**Secreted proteins of human bone marrow multipotent stromal cells licensed with CHIR99021, IFN-gamma or both**

Multipotent stromal cells from human bone marrow were left untreated or licensed for 24 h with CHIR99021, IFN-gamma, or both together in serum-free medium, and the conditioned medium was concentrated for proteomics. CHIR99021 inhibits glycogen synthase kinase-3, which stabilises beta-catenin and activates canonical Wnt signalling. IFN-gamma licenses stromal cells toward an immunomodulatory state, inducing factors such as IDO. Cells from each donor received all four conditions, and the combined secretome was the preparation that best protected against autoimmune diabetes in NOD mice.

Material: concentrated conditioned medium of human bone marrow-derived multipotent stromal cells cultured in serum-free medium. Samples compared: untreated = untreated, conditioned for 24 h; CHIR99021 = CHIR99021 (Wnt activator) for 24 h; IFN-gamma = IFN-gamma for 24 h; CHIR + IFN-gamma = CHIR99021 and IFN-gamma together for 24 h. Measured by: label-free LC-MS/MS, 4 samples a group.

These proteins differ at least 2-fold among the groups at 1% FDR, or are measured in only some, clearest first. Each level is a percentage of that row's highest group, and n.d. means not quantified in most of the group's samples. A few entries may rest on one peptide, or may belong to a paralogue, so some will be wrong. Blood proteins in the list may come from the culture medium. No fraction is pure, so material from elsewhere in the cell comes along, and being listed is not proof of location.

Symbol,Accession,Description,untreated,CHIR99021,IFN-gamma,CHIR + IFN-gamma
SERPING1,P05155,Plasma protease C1 inhibitor,15,10,100,37
CCL2,P13500,C-C motif chemokine 2,16,11,100,83
CSF1,P09603,Macrophage colony-stimulating factor 1,26,19,100,47
C1R,P00736,Complement C1r subcomponent,41,16,100,36
IL6,P05231,Interleukin-6,30,20,100,56
CFB,P00751,Complement factor B,29,16,100,25
C4A/C4B,P0C0L4,Complement C4-A,14,16,100,53
C1S,P09871,Complement C1s subcomponent,41,23,100,46
GSK3B/GSK3A,P49841,Glycogen synthase kinase-3 beta,35,100,28,100
H2AC11/H2AC18/H2AC20/…,P0C0S8,Histone H2A type 1,26,100,23,82
H2BC21/H2BC19P/H2BC11/…,Q16778,Histone H2B type 2-E,40,100,19,83
TMOD2,Q9NZR1,Tropomodulin-2,100,29,24,31
FST,P19883,Follistatin,48,21,100,39
CHI3L1,P36222,Chitinase-3-like protein 1,44,25,100,42
H3C15/H3-3A/H3C1/…,Q71DI3,Histone H3.2,33,100,24,86
CCN2,P29279,CCN family member 2,100,28,82,27
H4C1,P62805,Histone H4,38,100,28,86
B4GALT5,O43286,"Beta-1,4-galactosyltransferase 5",25,47,67,100
H2BC5/H2BC13/H2BC21/…,P58876,Histone H2B type 1-D,39,100,28,88
PTGDS,P41222,Prostaglandin-H2 D-isomerase,66,35,100,32
H1-2/H1-3/H1-4,P16403,Histone H1.2,30,100,40,87
VCAM1,P19320,Vascular cell adhesion protein 1,40,30,100,67
TGFB2,P61812,Transforming growth factor beta-2 proprotein,47,100,26,42
TSKU,Q8WUA8,Tsukushi,32,100,47,94
NID2,Q14112,Nidogen-2,100,48,61,36
LIF,P15018,Leukemia inhibitory factor,42,100,32,58
COL1A1,P02452,Collagen alpha-1(I) chain,100,48,80,39
FAM3C,Q92520,Protein FAM3C,44,96,62,100
COL14A1,Q05707,Collagen alpha-1(XIV) chain,100,64,54,40
GOLM1,Q8NBJ4,Golgi membrane protein 1,40,39,100,66
H1-5,P16401,Histone H1.5,43,100,34,80
MGP,P08493,Matrix Gla protein,100,37,49,37
SCG2,P13521,Secretogranin-2,53,100,43,39
HMCN1,Q96RW7,Hemicentin-1,100,52,69,41
COL3A1,P02461,Collagen alpha-1(III) chain,100,49,87,39
NOD1,Q9Y239,Nucleotide-binding oligomerization domain-containing protein 1,100,48,47,35
ANGPTL6/ANGPTL2,Q8NI99,Angiopoietin-related protein 6,100,52,72,37
VEGFC,P49767,Vascular endothelial growth factor C,60,36,100,52
MDK,P21741,Midkine,40,31,100,43
COL1A2,P08123,Collagen alpha-2(I) chain,82,44,100,44
SLIT2,O94813,Slit homolog 2 protein,63,45,100,49
CFH,P08603,Complement factor H,62,41,100,48
AGRN,O00468,Agrin,85,46,100,44
SVEP1,Q4LDE5,"Sushi, von Willebrand factor type A, EGF and pentraxin domain-containing protein 1",100,47,85,43
RARRES1,P49788,Retinoic acid receptor responder protein 1,74,43,100,40
SLC3A2,P08195,Amino acid transporter heavy chain SLC3A2,53,100,41,75
VWA1,Q6PCB0,von Willebrand factor A domain-containing protein 1,100,52,67,40
LGALS3BP,Q08380,Galectin-3-binding protein,63,43,100,53
PXDN,Q92626,Peroxidasin homolog,100,53,77,49
CRISPLD2,Q9H0B8,Cysteine-rich secretory protein LCCL domain-containing 2,41,60,46,100
PLSCR3,Q9NRY6,Phospholipid scramblase 3,100,67,45,45
PTX3,P26022,Pentraxin-related protein PTX3,100,47,76,50
MYO5B,Q9ULV0,Unconventional myosin-Vb,100,45,39,47
GBP1/GBP2,P32455,Guanylate-binding protein 1,49,46,64,100
CTSL,P07711,Procathepsin L,49,55,81,100
ZNF565,Q8N9K5,Zinc finger protein 565,100,44,38,48
CTSO,P43234,Cathepsin O,49,44,100,75
ITGA4,P13612,Integrin alpha-4,100,79,47,50
B4GAT1,O43505,"Beta-1,4-glucuronyltransferase 1",100,54,82,49
SSC5D,A1L4H1,Soluble scavenger receptor cysteine-rich domain-containing protein SSC5D,98,54,100,50
HMGN4/HMGN2,O00479,High mobility group nucleosome-binding domain-containing protein 4,100,56,45,58
SLC38A10,Q9HBR0,Solute carrier family 38 member 10,43,93,66,100
LAP3,P28838,Cytosol aminopeptidase,45,54,64,100
PCDHGA9/PCDHGA11,Q9Y5G4,Protocadherin gamma-A9,50,100,57,61
FBLN5,Q9UBX5,Fibulin-5,54,48,100,53
UBE2L6,O14933,Ubiquitin/ISG15-conjugating enzyme E2 L6,45,58,86,100
SNU13,P55769,NHP2-like protein 1,68,100,40,83
LAMA3,Q16787,Laminin subunit alpha-3,100,61,69,48
CXCL12,P48061,Stromal cell-derived factor 1,100,46,58,47
SFRP1,Q8N474,Secreted frizzled-related protein 1,88,51,100,41
PHGDH,O43175,D-3-phosphoglycerate dehydrogenase,46,100,54,81
BDNF,P23560,Neurotrophic factor BDNF precursor form,97,60,100,48
PLAU,P00749,Urokinase-type plasminogen activator,100,56,56,42
SMOC1,Q9H4F8,SPARC-related modular calcium-binding protein 1,100,64,76,42
BTD,P43251,Biotinidase,100,58,80,50
FAM20C,Q8IXL6,Extracellular serine/threonine protein kinase FAM20C,71,45,100,52
IFI16,Q16666,Gamma-interferon-inducible protein 16,62,87,43,100
SNED1,Q8TER0,"Sushi, nidogen and EGF-like domain-containing protein 1",98,48,100,47
ETFA,P13804,"Electron transfer flavoprotein subunit alpha, mitochondrial",48,100,81,84
IFI30,P13284,Gamma-interferon-inducible lysosomal thiol reductase,51,47,100,75
RPA1,P27694,Replication protein A 70 kDa DNA-binding subunit,50,100,74,91
PTPRU,Q92729,Receptor-type tyrosine-protein phosphatase U,100,48,78,53
MIEN1,Q9BRT3,Migration and invasion enhancer 1,49,89,100,82
SDC1,P18827,Syndecan-1,46,100,80,77
FBL,P22087,rRNA 2'-O-methyltransferase fibrillarin,44,100,49,80
BAD,Q92934,Bcl2-associated agonist of cell death,35,61,100,56
RPL31,P62899,Large ribosomal subunit protein eL31,46,100,69,90
HSPA2,P54652,Heat shock-related 70 kDa protein 2,47,75,78,100
PCDH18,Q9HCL0,Protocadherin-18,62,48,100,93
SUPT5H,O00267,Transcription elongation factor SPT5,44,100,77,96
PCDHGC5,Q9Y5F6,Protocadherin gamma-C5,46,100,79,73
FMOD,Q06828,Fibromodulin,100,57,67,45
STAT3,P40763,Signal transducer and activator of transcription 3,45,75,100,85
SEC61B,P60468,Protein transport protein Sec61 subunit beta,44,100,66,91
JAG1,P78504,Protein jagged-1,57,100,49,66
LRRC59,Q96AG4,Leucine-rich repeat-containing protein 59,49,100,63,75

Classical complement components (C1R, C1S, C4, SERPING1), complement factor B, CCL2, IL6, CSF1 and VCAM1 peak with IFN-gamma alone and are lower when CHIR99021 is added alongside it. That fits reports that GSK3 inhibition dampens IFN-gamma signalling. Histones and GSK3 itself are highest in both CHIR99021-containing media, which may reflect more release of intracellular material. TGFB2 and LIF peak with CHIR99021 alone.